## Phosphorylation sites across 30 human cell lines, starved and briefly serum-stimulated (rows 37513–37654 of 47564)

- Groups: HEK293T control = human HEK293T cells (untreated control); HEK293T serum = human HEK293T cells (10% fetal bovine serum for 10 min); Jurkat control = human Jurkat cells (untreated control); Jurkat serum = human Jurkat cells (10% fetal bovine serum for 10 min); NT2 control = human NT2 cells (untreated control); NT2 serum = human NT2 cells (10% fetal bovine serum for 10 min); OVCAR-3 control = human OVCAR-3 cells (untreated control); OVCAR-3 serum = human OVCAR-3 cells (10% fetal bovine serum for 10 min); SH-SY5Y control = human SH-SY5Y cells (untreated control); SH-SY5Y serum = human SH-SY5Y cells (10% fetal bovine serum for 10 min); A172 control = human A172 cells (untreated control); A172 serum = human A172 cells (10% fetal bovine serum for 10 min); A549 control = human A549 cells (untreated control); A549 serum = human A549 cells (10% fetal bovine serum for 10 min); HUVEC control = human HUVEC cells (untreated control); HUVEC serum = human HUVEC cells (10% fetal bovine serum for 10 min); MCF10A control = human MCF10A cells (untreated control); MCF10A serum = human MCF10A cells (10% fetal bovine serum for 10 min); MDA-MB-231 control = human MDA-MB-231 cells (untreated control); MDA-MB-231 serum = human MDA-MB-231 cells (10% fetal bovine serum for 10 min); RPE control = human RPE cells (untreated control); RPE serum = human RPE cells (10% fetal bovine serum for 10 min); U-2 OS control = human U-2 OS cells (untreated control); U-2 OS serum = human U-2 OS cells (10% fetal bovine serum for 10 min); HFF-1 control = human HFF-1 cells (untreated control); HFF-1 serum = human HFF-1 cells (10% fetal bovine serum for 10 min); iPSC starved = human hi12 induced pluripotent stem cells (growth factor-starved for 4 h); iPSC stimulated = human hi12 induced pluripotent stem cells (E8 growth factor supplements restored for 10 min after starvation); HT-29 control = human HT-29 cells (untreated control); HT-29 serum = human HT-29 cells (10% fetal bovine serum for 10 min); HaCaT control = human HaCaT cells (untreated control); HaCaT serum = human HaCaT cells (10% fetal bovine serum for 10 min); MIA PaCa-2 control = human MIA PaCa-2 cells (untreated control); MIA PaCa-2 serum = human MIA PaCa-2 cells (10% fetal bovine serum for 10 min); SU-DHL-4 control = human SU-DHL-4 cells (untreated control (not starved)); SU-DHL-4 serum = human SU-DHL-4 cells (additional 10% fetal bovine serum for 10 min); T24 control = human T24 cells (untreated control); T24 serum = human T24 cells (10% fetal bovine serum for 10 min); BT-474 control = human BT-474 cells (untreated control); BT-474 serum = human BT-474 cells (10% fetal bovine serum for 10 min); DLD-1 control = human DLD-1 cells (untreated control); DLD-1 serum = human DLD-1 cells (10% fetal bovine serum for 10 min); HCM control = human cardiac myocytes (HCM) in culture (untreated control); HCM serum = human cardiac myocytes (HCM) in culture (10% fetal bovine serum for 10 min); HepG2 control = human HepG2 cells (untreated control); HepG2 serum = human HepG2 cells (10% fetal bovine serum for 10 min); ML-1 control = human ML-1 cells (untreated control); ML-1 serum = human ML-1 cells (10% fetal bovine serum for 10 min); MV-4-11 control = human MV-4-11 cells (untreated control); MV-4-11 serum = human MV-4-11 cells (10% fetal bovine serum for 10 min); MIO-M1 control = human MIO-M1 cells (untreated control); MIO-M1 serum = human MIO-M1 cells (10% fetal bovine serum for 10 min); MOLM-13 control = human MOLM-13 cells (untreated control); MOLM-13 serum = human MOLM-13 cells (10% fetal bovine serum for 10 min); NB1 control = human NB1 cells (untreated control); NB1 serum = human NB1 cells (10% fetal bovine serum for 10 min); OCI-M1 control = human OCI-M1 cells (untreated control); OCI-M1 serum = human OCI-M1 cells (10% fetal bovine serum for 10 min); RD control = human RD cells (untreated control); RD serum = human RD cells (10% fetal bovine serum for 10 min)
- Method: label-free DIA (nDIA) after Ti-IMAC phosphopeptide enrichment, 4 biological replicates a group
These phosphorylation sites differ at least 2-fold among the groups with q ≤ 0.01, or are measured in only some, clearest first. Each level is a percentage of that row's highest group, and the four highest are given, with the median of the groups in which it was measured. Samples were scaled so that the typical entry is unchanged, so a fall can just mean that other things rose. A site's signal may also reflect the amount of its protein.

- RAB14 S188 Ras-related protein Rab-14 [P61106]: NT2 serum (100), RPE serum (50), NB1 serum (37), MOLM-13 control (33), median of 14 (16)
- MCPH1 S623 Microcephalin [Q8NEM0]: MOLM-13 control (100), MOLM-13 serum (87), iPSC stimulated (42), OCI-M1 control (36), median of 18 (21)
- GPR35 S300 G-protein coupled receptor 35 [Q9HC97]: MV-4-11 serum (100), MV-4-11 control (97), HT-29 serum (3), HT-29 control (2)
- MAST1 S1496 Microtubule-associated serine/threonine-protein kinase 1 [Q9Y2H9]: NB1 control (100), SH-SY5Y control (23), NB1 serum (11), SH-SY5Y serum (8)
- PRR12 T1718 Proline-rich protein 12 [Q9ULL5]: iPSC starved (100), OCI-M1 serum (86), OCI-M1 control (76), MOLM-13 control (74), median of 12 (46)
- SIPA1L1 S388 Signal-induced proliferation-associated 1-like protein 1 [O43166]: DLD-1 control (100), DLD-1 serum (57), iPSC stimulated (25), iPSC starved (4)
- CEP68 Y273 Centrosomal protein of 68 kDa [Q76N32]: MCF10A serum (100), MCF10A control (85), NT2 serum (21), iPSC stimulated (20), median of 8 (18)
- PKN3 T492 Serine/threonine-protein kinase N3 [Q6P5Z2]: HEK293T serum (100), HEK293T control (92), OCI-M1 serum (83), MDA-MB-231 control (77), median of 8 (68)
- USP20 S433 Ubiquitin carboxyl-terminal hydrolase 20 [Q9Y2K6]: MOLM-13 serum (100), OCI-M1 control (77), OCI-M1 serum (57), MOLM-13 control (46), median of 6 (46)
- KRT18 T144 Keratin, type I cytoskeletal 18 [P05783]: A549 serum (100), HT-29 control (89), DLD-1 control (53), A549 control (53), median of 18 (31)
- BACH2 Y448 Transcription regulator protein BACH2 [Q9BYV9]: SU-DHL-4 control (100), SU-DHL-4 serum (2)
- SECISBP2L S550 Selenocysteine insertion sequence-binding protein 2-like [Q93073]: HCM control (100), ML-1 control (48), MIO-M1 control (43), MIO-M1 serum (42), median of 10 (27)
- POM121 S476 Nuclear envelope pore membrane protein POM 121 [Q96HA1]: MOLM-13 control (100), MOLM-13 serum (90), RD serum (83), RD control (80), median of 18 (40)
- SORBS2 S843 Sorbin and SH3 domain-containing protein 2 [O94875]: ML-1 serum (100), ML-1 control (77), HUVEC serum (34), HUVEC control (26), median of 6 (26)
- BSN S2799 Protein bassoon [Q9UPA5]: NB1 control (100), NB1 serum (79), SH-SY5Y serum (30), SH-SY5Y control (6)
- MPG Y71 DNA-3-methyladenine glycosylase [P29372]: HepG2 serum (100), MOLM-13 control (67), A549 serum (53), MIA PaCa-2 serum (27), median of 22 (10)
- LRFN1 S613 Leucine-rich repeat and fibronectin type III domain-containing protein 1 [Q9P244]: OVCAR-3 serum (100), OVCAR-3 control (78), HEK293T control (54), MIA PaCa-2 serum (43), median of 10 (22)
- PKN1 S356 Serine/threonine-protein kinase N1 [Q16512]: ML-1 control (100), HT-29 serum (74), ML-1 serum (12), iPSC starved (7), median of 6 (7)
- RUSC2 S543 AP-4 complex accessory subunit RUSC2 [Q8N2Y8]: HCM serum (100), A172 control (78), MIO-M1 control (68), A172 serum (56), median of 10 (39)
- NOP56 S467 Nucleolar protein 56 [O00567]: MV-4-11 serum (100), U-2 OS control (83), MOLM-13 serum (80), OCI-M1 control (59), median of 12 (49)
- MACC1 S191 Metastasis-associated in colon cancer protein 1 [Q6ZN28]: DLD-1 control (100), HaCaT control (100), HaCaT serum (62), HT-29 control (50), median of 14 (36)
- ARVCF S879 Splicing regulator ARVCF [O00192]: HT-29 serum (100), HT-29 control (98), SH-SY5Y control (24), SH-SY5Y serum (4)
- IFNGR1 T295 Interferon gamma receptor 1 [P15260]: SU-DHL-4 control (100), SU-DHL-4 serum (78), HEK293T control (67), MIA PaCa-2 serum (46), median of 18 (38)
- AHNAK S4900 Neuroblast differentiation-associated protein AHNAK [Q09666]: HFF-1 serum (100), HFF-1 control (8), DLD-1 serum (7), DLD-1 control (3)
- XAF1 S268 XIAP-associated factor 1 [Q6GPH4]: MOLM-13 control (100), MOLM-13 serum (52), T24 control (49), OCI-M1 control (44), median of 12 (32)
- RAN S150 GTP-binding nuclear protein Ran [P62826]: Jurkat control (100), Jurkat serum (73), MOLM-13 serum (46), OCI-M1 serum (40), median of 8 (30)
- SYT13 S113 Synaptotagmin-13 [Q7L8C5]: NB1 serum (100), NT2 control (99), NB1 control (98), NT2 serum (75), median of 14 (32)
- TLN2 T192 Talin-2 [Q9Y4G6]: HFF-1 control (100), HCM control (97), HCM serum (94), MIO-M1 control (93), median of 12 (53)
- MDC1 S495 Mediator of DNA damage checkpoint protein 1 [Q14676]: Jurkat control (100), Jurkat serum (2)
- FLNC Y2625 Filamin-C [Q14315]: NT2 serum (100), MIO-M1 serum (93), HFF-1 control (93), T24 control (89), median of 20 (53)
- C1orf198 S259 Uncharacterized protein C1orf198 [Q9H425]: HCM control (100), MIO-M1 serum (58), HFF-1 control (30), HFF-1 serum (27), median of 6 (27)
- TRPM6 S1365 Transient receptor potential cation channel subfamily M member 6 [Q9BX84]: RD serum (100), DLD-1 serum (89), HepG2 serum (71), HT-29 control (57), median of 10 (39)
- NSMCE2 S113 E3 SUMO-protein ligase NSE2 [Q96MF7]: iPSC starved (100), HepG2 control (91), iPSC stimulated (36), MDA-MB-231 serum (28), median of 6 (28)
- REPIN1 S21 DNA-binding protein REPIN1 [Q9BWE0]: HFF-1 serum (100), DLD-1 serum (91), MCF10A serum (90), OVCAR-3 serum (29), median of 10 (18)
- GMPS S382 GMP synthase [glutamine-hydrolyzing] [P49915]: MIA PaCa-2 control (100), U-2 OS control (67), iPSC stimulated (65), RD control (53), median of 14 (21)
- MYO5A S693 Unconventional myosin-Va [Q9Y4I1]: HFF-1 serum (100), HFF-1 control (5)
- TUBB3 T219 Tubulin beta-3 chain [Q13509]: ML-1 control (100), SH-SY5Y control (70), SU-DHL-4 serum (68), SU-DHL-4 control (53), median of 10 (39)
- MYOF S1508 Myoferlin [Q9NZM1]: HaCaT control (100), HaCaT serum (94), RPE control (61), MDA-MB-231 control (36), median of 22 (14)
- CAD T1318 Multifunctional protein CAD [P27708]: HUVEC serum (100), SH-SY5Y control (50), NB1 control (32), NB1 serum (30), median of 6 (30)
- HSPA8 T608 Heat shock cognate 71 kDa protein [P11142]: MV-4-11 control (100), MV-4-11 serum (46), Jurkat serum (45), Jurkat control (41), median of 6 (41)
- LARP4 S643 La-related protein 4 [Q71RC2]: OVCAR-3 control (100), NT2 control (47), SH-SY5Y control (40), OVCAR-3 serum (31), median of 8 (29)
- TANC1 S1824 Protein TANC1 [Q9C0D5]: MIO-M1 serum (100), ML-1 serum (73), OVCAR-3 control (31), OVCAR-3 serum (19), median of 8 (8)
- DCUN1D1 S22 DCN1-like protein 1 [Q96GG9]: HCM serum (100), SU-DHL-4 serum (52), MIO-M1 serum (50), SU-DHL-4 control (41), median of 16 (21)
- GOPC S280 Golgi-associated PDZ and coiled-coil motif-containing protein [Q9HD26]: MOLM-13 control (100), MV-4-11 control (51), MV-4-11 serum (36), Jurkat serum (17), median of 8 (15)
- SIPA1L1 S176 Signal-induced proliferation-associated 1-like protein 1 [O43166]: iPSC stimulated (100), U-2 OS control (93), U-2 OS serum (27), NT2 serum (4), median of 6 (4)
- ANAPC1 T520 Anaphase-promoting complex subunit 1 [Q9H1A4]: MIA PaCa-2 control (100), MIA PaCa-2 serum (2)
- CORO2A S401 Coronin-2A [Q92828]: NB1 serum (100), NB1 control (94), MCF10A control (57), MCF10A serum (32), median of 8 (20)
- RABEP2 S400 Rab GTPase-binding effector protein 2 [Q9H5N1]: SU-DHL-4 serum (100), SU-DHL-4 control (2)
- SYNPO T162 Synaptopodin [Q8N3V7]: SH-SY5Y control (100), SH-SY5Y serum (93), MIO-M1 control (5), MIO-M1 serum (4)
- ZFHX4 Y1948 Zinc finger homeobox protein 4 [Q86UP3]: MIO-M1 control (100), HEK293T serum (73), HEK293T control (44), RPE serum (43), median of 12 (33)
- SPTBN1 S257 Spectrin beta chain, non-erythrocytic 1 [Q01082]: U-2 OS serum (100), U-2 OS control (54), HUVEC serum (30), HUVEC control (13), median of 6 (13)
- TRNP1 S212 TMF-regulated nuclear protein 1 [Q6NT89]: ML-1 serum (100), HFF-1 serum (96), T24 serum (59), T24 control (28), median of 6 (28)
- HUWE1 S2261 E3 ubiquitin-protein ligase HUWE1 [Q7Z6Z7]: BT-474 serum (100), BT-474 control (91), MIO-M1 control (80), HCM serum (78), median of 18 (38)
- BRWD1 S1678 Bromodomain and WD repeat-containing protein 1 [Q9NSI6]: MOLM-13 control (100), MOLM-13 serum (90), NT2 control (70), SU-DHL-4 control (67), median of 20 (35)
- CRIP2 T88 Cysteine-rich protein 2 [P52943]: OVCAR-3 control (100), OVCAR-3 serum (49), HUVEC control (29), HUVEC serum (18), median of 6 (18)
- STX18 S248 Syntaxin-18 [Q9P2W9]: MOLM-13 serum (100), Jurkat serum (92), MCF10A serum (92), Jurkat control (69), median of 14 (23)
- SLAIN1 S422 SLAIN motif-containing protein 1 [Q8ND83]: Jurkat serum (100), Jurkat control (98), SH-SY5Y serum (6), SH-SY5Y control (4)
- EIF2A Y96 Eukaryotic translation initiation factor 2A [Q9BY44]: HepG2 control (100), HepG2 serum (53), HCM serum (7), HCM control (4)
- HYOU1 T590 Hypoxia up-regulated protein 1 [Q9Y4L1]: HepG2 control (100), OCI-M1 serum (37), OCI-M1 control (4), HepG2 serum (3)
- ZC3H13 S316 Zinc finger CCCH domain-containing protein 13 [Q5T200]: SH-SY5Y control (100), SU-DHL-4 serum (85), SU-DHL-4 control (82), SH-SY5Y serum (79), median of 22 (41)
- ADGRL1 S1129 Adhesion G protein-coupled receptor L1 [O94910]: NB1 serum (100), NB1 control (48), HEK293T serum (32), MIA PaCa-2 serum (27), median of 14 (11)
- EIF4B S131 Eukaryotic translation initiation factor 4B [P23588]: Jurkat serum (100), Jurkat control (79), iPSC stimulated (60), OVCAR-3 serum (47), median of 14 (32)
- AHCTF1 S2111 Protein ELYS [Q8WYP5]: iPSC starved (100), iPSC stimulated (68), BT-474 control (46), SH-SY5Y serum (45), median of 12 (40)
- SHKBP1 S642 SH3KBP1-binding protein 1 [Q8TBC3]: Jurkat serum (100), Jurkat control (87), MV-4-11 serum (49), MV-4-11 control (6)
- RDX Y270 Radixin [P35241]: SU-DHL-4 serum (100), HaCaT control (75), SU-DHL-4 control (74), MV-4-11 control (60), median of 26 (24)
- EGLN1 S12 Egl nine homolog 1 [Q9GZT9]: OVCAR-3 serum (100), OVCAR-3 control (92), HEK293T control (67), ML-1 control (45), median of 16 (21)
- RPS6 S6 Small ribosomal subunit protein eS6 [P62753]: MV-4-11 serum (100), MV-4-11 control (80), MOLM-13 serum (73), MOLM-13 control (68), median of 10 (60)
- CTNNB1 T679 Catenin beta-1 [P35222]: BT-474 serum (100), BT-474 control (37), RD control (18), OVCAR-3 control (8), median of 6 (8)
- VPS53 T371 Vacuolar protein sorting-associated protein 53 homolog [Q5VIR6]: HCM control (100), HCM serum (63), MIO-M1 serum (3), MIO-M1 control (3)
- SP110 S296 Sp110 nuclear body protein [Q9HB58]: Jurkat control (100), Jurkat serum (96), DLD-1 control (64), MIO-M1 serum (33), median of 8 (25)
- PPP2R5C S18 Serine/threonine-protein phosphatase 2A 56 kDa regulatory subunit gamma isoform [Q13362]: MV-4-11 control (100), MV-4-11 serum (62), U-2 OS serum (31), SU-DHL-4 serum (13), median of 12 (11)
- MAP4 S797 Microtubule-associated protein 4 [P27816]: SH-SY5Y control (100), SH-SY5Y serum (91), RD serum (57), T24 control (54), median of 8 (47)
- EPS15L1 S796 Epidermal growth factor receptor substrate 15-like 1 [Q9UBC2]: A172 control (100), A172 serum (89), BT-474 control (43), BT-474 serum (42), median of 8 (28)
- RBBP6 S960 E3 ubiquitin-protein ligase RBBP6 [Q7Z6E9]: SU-DHL-4 serum (100), SU-DHL-4 control (99), HaCaT serum (44), HaCaT control (43), median of 18 (29)
- MECOM S550 Histone-lysine N-methyltransferase MECOM [Q03112]: HT-29 control (100), HT-29 serum (80), T24 serum (58), OVCAR-3 serum (39), median of 10 (37)
- TARS1 T450 Threonine--tRNA ligase 1, cytoplasmic [P26639]: HCM serum (100), T24 control (95), HT-29 serum (76), HCM control (74), median of 14 (52)
- CDK6 Y24 Cyclin-dependent kinase 6 [Q00534]: OCI-M1 serum (100), OCI-M1 control (87), Jurkat serum (75), Jurkat control (54), median of 8 (10)
- GLUD1 S498 Glutamate dehydrogenase 1, mitochondrial [P00367]: HepG2 serum (100), HepG2 control (99), HT-29 serum (11), HaCaT control (11), median of 10 (8)
- NBN S738 Nibrin [O60934]: U-2 OS serum (100), SU-DHL-4 control (44), RD serum (31), U-2 OS control (30), median of 8 (28)
- RPS6KA6 S351 Ribosomal protein S6 kinase alpha-6 [Q9UK32]: RD serum (100), RD control (86), NB1 serum (76), NB1 control (72), median of 6 (72)
- SIPA1L3 Y1376 Signal-induced proliferation-associated 1-like protein 3 [O60292]: RPE serum (100), RPE control (7)
- DLC1 S828 Rho GTPase-activating protein 7 [Q96QB1]: HUVEC serum (100), HUVEC control (65), HCM serum (52), T24 serum (29), median of 10 (24)
- ARVCF Y201 Splicing regulator ARVCF [O00192]: NB1 serum (100), NB1 control (85), BT-474 control (34), BT-474 serum (27), median of 12 (21)
- SHANK2 S1214 SH3 and multiple ankyrin repeat domains protein 2 [Q9UPX8]: BT-474 serum (100), BT-474 control (87), iPSC stimulated (71), NB1 control (66), median of 10 (33)
- NRDC S106 Nardilysin [O43847]: MV-4-11 serum (100), Jurkat serum (55), MV-4-11 control (54), Jurkat control (52), median of 10 (21)
- MAP3K12 S13 Mitogen-activated protein kinase kinase kinase 12 [Q12852]: HFF-1 control (100), HFF-1 serum (39), OVCAR-3 control (37), SH-SY5Y control (33), median of 6 (33)
- SZRD1 S74 SUZ RNA-binding domain-containing [Q7Z422]: NT2 control (100), MDA-MB-231 control (64), SH-SY5Y control (64), Jurkat control (61), median of 32 (34)
- COTL1 S71 Coactosin-like protein [Q14019]: T24 serum (100), T24 control (95), HCM serum (73), MV-4-11 control (64), median of 10 (42)
- BNIP3 T72 BCL2/adenovirus E1B 19 kDa protein-interacting protein 3 [Q12983]: OVCAR-3 control (100), OVCAR-3 serum (99), HEK293T control (67), HEK293T serum (2)
- ZFPM1 S637 Zinc finger protein ZFPM1 [Q8IX07]: MOLM-13 control (100), HCM serum (76), MOLM-13 serum (48), HCM control (3)
- RACGAP1 S157 Rac GTPase-activating protein 1 [Q9H0H5]: A549 serum (100), T24 serum (77), U-2 OS serum (67), A549 control (54), median of 18 (21)
- PRKDC S2547 DNA-dependent protein kinase catalytic subunit [P78527]: MOLM-13 serum (100), MOLM-13 control (92), OCI-M1 serum (14), OCI-M1 control (9)
- ERBB3 Y680 Receptor tyrosine-protein kinase erbB-3 [P21860]: NT2 serum (100), A549 serum (70), A549 control (49), HaCaT serum (39), median of 10 (33)
- RIPOR2 S344 Rho family-interacting cell polarization regulator 2 [Q9Y4F9]: SU-DHL-4 control (100), SU-DHL-4 serum (53), RD serum (29), iPSC starved (25), median of 8 (18)
- DIS3 T250 Exosome complex exonuclease RRP44 [Q9Y2L1]: SU-DHL-4 control (100), SU-DHL-4 serum (67), MOLM-13 control (42), MOLM-13 serum (40), median of 6 (40)
- ARL6IP4 S47 ADP-ribosylation factor-like protein 6-interacting protein 4 [Q66PJ3]: HCM serum (100), T24 serum (34), SU-DHL-4 serum (14), SU-DHL-4 control (11), median of 8 (8)
- MIER1 S492 Mesoderm induction early response protein 1 [Q8N108]: Jurkat control (100), U-2 OS serum (89), OCI-M1 serum (71), SU-DHL-4 control (55), median of 10 (16)
- SMARCB1 S139 SWI/SNF-related matrix-associated actin-dependent regulator of chromatin subfamily B member 1 [Q12824]: MV-4-11 control (100), U-2 OS serum (98), NB1 serum (83), NB1 control (73), median of 16 (19)
- PARP12 S70 Protein mono-ADP-ribosyltransferase PARP12 [Q9H0J9]: OCI-M1 control (100), OCI-M1 serum (95), DLD-1 serum (40), HepG2 control (18), median of 6 (18)
- PRPF6 T212 Pre-mRNA-processing factor 6 [O94906]: SH-SY5Y control (100), SH-SY5Y serum (1)
- TSHZ2 S618 Teashirt homolog 2 [Q9NRE2]: NB1 control (100), NB1 serum (88), OVCAR-3 serum (84), OVCAR-3 control (66), median of 6 (66)
- FLG S2677 Filaggrin [P20930]: OVCAR-3 control (100), OVCAR-3 serum (64), HaCaT control (14), HaCaT serum (7)
- MICA S345 MHC class I polypeptide-related sequence A [Q29983]: A549 control (100), HepG2 control (43), HepG2 serum (40), A549 serum (17), median of 8 (10)
- ANKRD11 S429 Ankyrin repeat domain-containing protein 11 [Q6UB99]: MV-4-11 control (100), MV-4-11 serum (84), HaCaT serum (11), Jurkat control (10), median of 6 (10)
- RTN4 S13 Reticulon-4 [Q9NQC3]: HUVEC serum (100), A172 control (98), U-2 OS serum (95), A172 serum (83), median of 26 (35)
- TANC2 T1714 Protein TANC2 [Q9HCD6]: MIA PaCa-2 serum (100), MIA PaCa-2 control (46), OVCAR-3 control (36), U-2 OS control (19), median of 8 (13)
- SEPTIN6 S411 Septin-6 [Q14141]: SU-DHL-4 control (100), SU-DHL-4 serum (82), Jurkat control (25), Jurkat serum (25), median of 10 (15)
- AKAP9 S1327 A-kinase anchor protein 9 [Q99996]: OCI-M1 control (100), OCI-M1 serum (96), ML-1 serum (58), ML-1 control (1)
- KNL1 S652 Outer kinetochore KNL1 complex subunit KNL1 [Q8NG31]: MV-4-11 serum (100), MV-4-11 control (95), MOLM-13 control (31), MOLM-13 serum (24), median of 6 (24)
- HSPA9 T480 Stress-70 protein, mitochondrial [P38646]: HepG2 serum (100), HepG2 control (74), MV-4-11 serum (33), ML-1 control (29), median of 22 (19)
- FGD5 S721 FYVE, RhoGEF and PH domain-containing protein 5 [Q6ZNL6]: HUVEC serum (100), HUVEC control (49), NT2 serum (10), NT2 control (8)
- MTCL1 T1804 Microtubule cross-linking factor 1 [Q9Y4B5]: A172 control (100), A172 serum (88), RD serum (37), RD control (28), median of 6 (28)
- ZC3HAV1 S498 Zinc finger CCCH-type antiviral protein 1 [Q7Z2W4]: RD control (100), RD serum (95), NB1 serum (6), NB1 control (4)
- CCDC88C S1981 and/or S1985 Protein Daple [Q9P219]: NB1 control (100), NB1 serum (42), HEK293T control (24), HEK293T serum (7)
- PDE1C Y503 Dual specificity calcium/calmodulin-dependent 3',5'-cyclic nucleotide phosphodiesterase 1C [Q14123]: HCM control (100), HCM serum (2)
- LMO7 S1307 LIM domain only protein 7 [Q8WWI1]: MCF10A control (100), MCF10A serum (72), DLD-1 control (10), DLD-1 serum (5)
- WDR75 S811 WD repeat-containing protein 75 [Q8IWA0]: OCI-M1 serum (100), Jurkat control (92), OCI-M1 control (65), iPSC starved (30), median of 14 (6)
- ZNF318 S40 Zinc finger protein 318 [Q5VUA4]: SU-DHL-4 control (100), HepG2 control (75), HepG2 serum (72), MOLM-13 control (59), median of 58 (30)
- DOCK7 S898 Dedicator of cytokinesis protein 7 [Q96N67]: HEK293T control (100), HEK293T serum (58), U-2 OS serum (30), OCI-M1 serum (16), median of 6 (16)
- APRT S30 Adenine phosphoribosyltransferase [P07741]: Jurkat control (100), HEK293T control (79), Jurkat serum (66), NT2 control (41), median of 20 (27)
- SETBP1 Y892 SET-binding protein [Q9Y6X0]: MIO-M1 serum (100), MIO-M1 control (34), HFF-1 serum (24), HFF-1 control (10), median of 6 (10)
- ZNF148 S306 Zinc finger protein 148 [Q9UQR1]: A172 control (100), A172 serum (99), BT-474 serum (98), OVCAR-3 control (94), median of 60 (59)
- CCDC14 S314 Coiled-coil domain-containing protein 14 [Q49A88]: T24 serum (100), T24 control (2)
- CASKIN1 S432 Caskin-1 [Q8WXD9]: NB1 control (100), NB1 serum (60), HEK293T control (51), SH-SY5Y control (47), median of 8 (46)
- PRRC2C T641 Protein PRRC2C [Q9Y520]: OVCAR-3 serum (100), HaCaT serum (84), BT-474 serum (78), OCI-M1 control (78), median of 30 (42)
- MYC S363 Myc proto-oncogene protein [P01106]: Jurkat control (100), Jurkat serum (3)
- CNPY2 T132 Protein canopy homolog 2 [Q9Y2B0]: BT-474 control (100), BT-474 serum (99), MOLM-13 serum (10), MOLM-13 control (4)
- SUZ12 S20 Polycomb protein SUZ12 [Q15022]: SU-DHL-4 control (100), Jurkat serum (59), Jurkat control (49), SU-DHL-4 serum (4)
- FRMD4A S657 FERM domain-containing protein 4A [Q9P2Q2]: NB1 control (100), MDA-MB-231 control (86), HCM control (73), RPE control (46), median of 16 (28)
- ZNF8 S223 Zinc finger protein 8 [P17098]: iPSC stimulated (100), iPSC starved (43), OCI-M1 serum (41), OCI-M1 control (35), median of 10 (8)
- DDX10 T4 Probable ATP-dependent RNA helicase DDX10 [Q13206]: HCM serum (100), HCM control (88), ML-1 serum (19), ML-1 control (18)
- TBKBP1 S475 TANK-binding kinase 1-binding protein 1 [A7MCY6]: OCI-M1 control (100), OCI-M1 serum (78), HFF-1 control (42), MIO-M1 serum (39), median of 10 (26)
- PNMA8A S379 Paraneoplastic antigen-like protein 8A [Q86V59]: RD control (100), RD serum (99), NT2 control (10), HEK293T serum (9), median of 6 (9)
- TUBA4B T33 Tubulin-like protein alpha-4B [Q9H853]: Jurkat control (100), Jurkat serum (96), MOLM-13 control (21), OCI-M1 serum (15), median of 8 (13)
- MRTFB S896 Myocardin-related transcription factor B [Q9ULH7]: A172 serum (100), MCF10A serum (89), A172 control (5), MCF10A control (3)
- ACTN1 T727 Alpha-actinin-1 [P12814]: T24 control (100), HFF-1 serum (87), RPE control (81), HFF-1 control (80), median of 26 (54)
- XIAP S40 E3 ubiquitin-protein ligase XIAP [P98170]: OVCAR-3 control (100), OVCAR-3 serum (74), ML-1 control (30), MIO-M1 control (21), median of 12 (15)
- RNF38 Y149 E3 ubiquitin-protein ligase RNF38 [Q9H0F5]: RD serum (100), T24 serum (64), HUVEC serum (59), HUVEC control (57), median of 14 (22)
- NUP133 T512 Nuclear pore complex protein Nup133 [Q8WUM0]: HaCaT control (100), HaCaT serum (68), NT2 control (46), HEK293T control (43), median of 12 (24)
- CTTN Y433 Src substrate cortactin [Q14247]: HUVEC serum (100), U-2 OS serum (41), OVCAR-3 serum (40), HUVEC control (15), median of 8 (13)
- PRPF8 T2042 Pre-mRNA-processing-splicing factor 8 [Q6P2Q9]: T24 serum (100), T24 control (38), SH-SY5Y control (10), SH-SY5Y serum (5)
- SRGAP1 S999 SLIT-ROBO Rho GTPase-activating protein 1 [Q7Z6B7]: T24 serum (100), MIA PaCa-2 control (72), T24 control (67), MDA-MB-231 serum (60), median of 10 (52)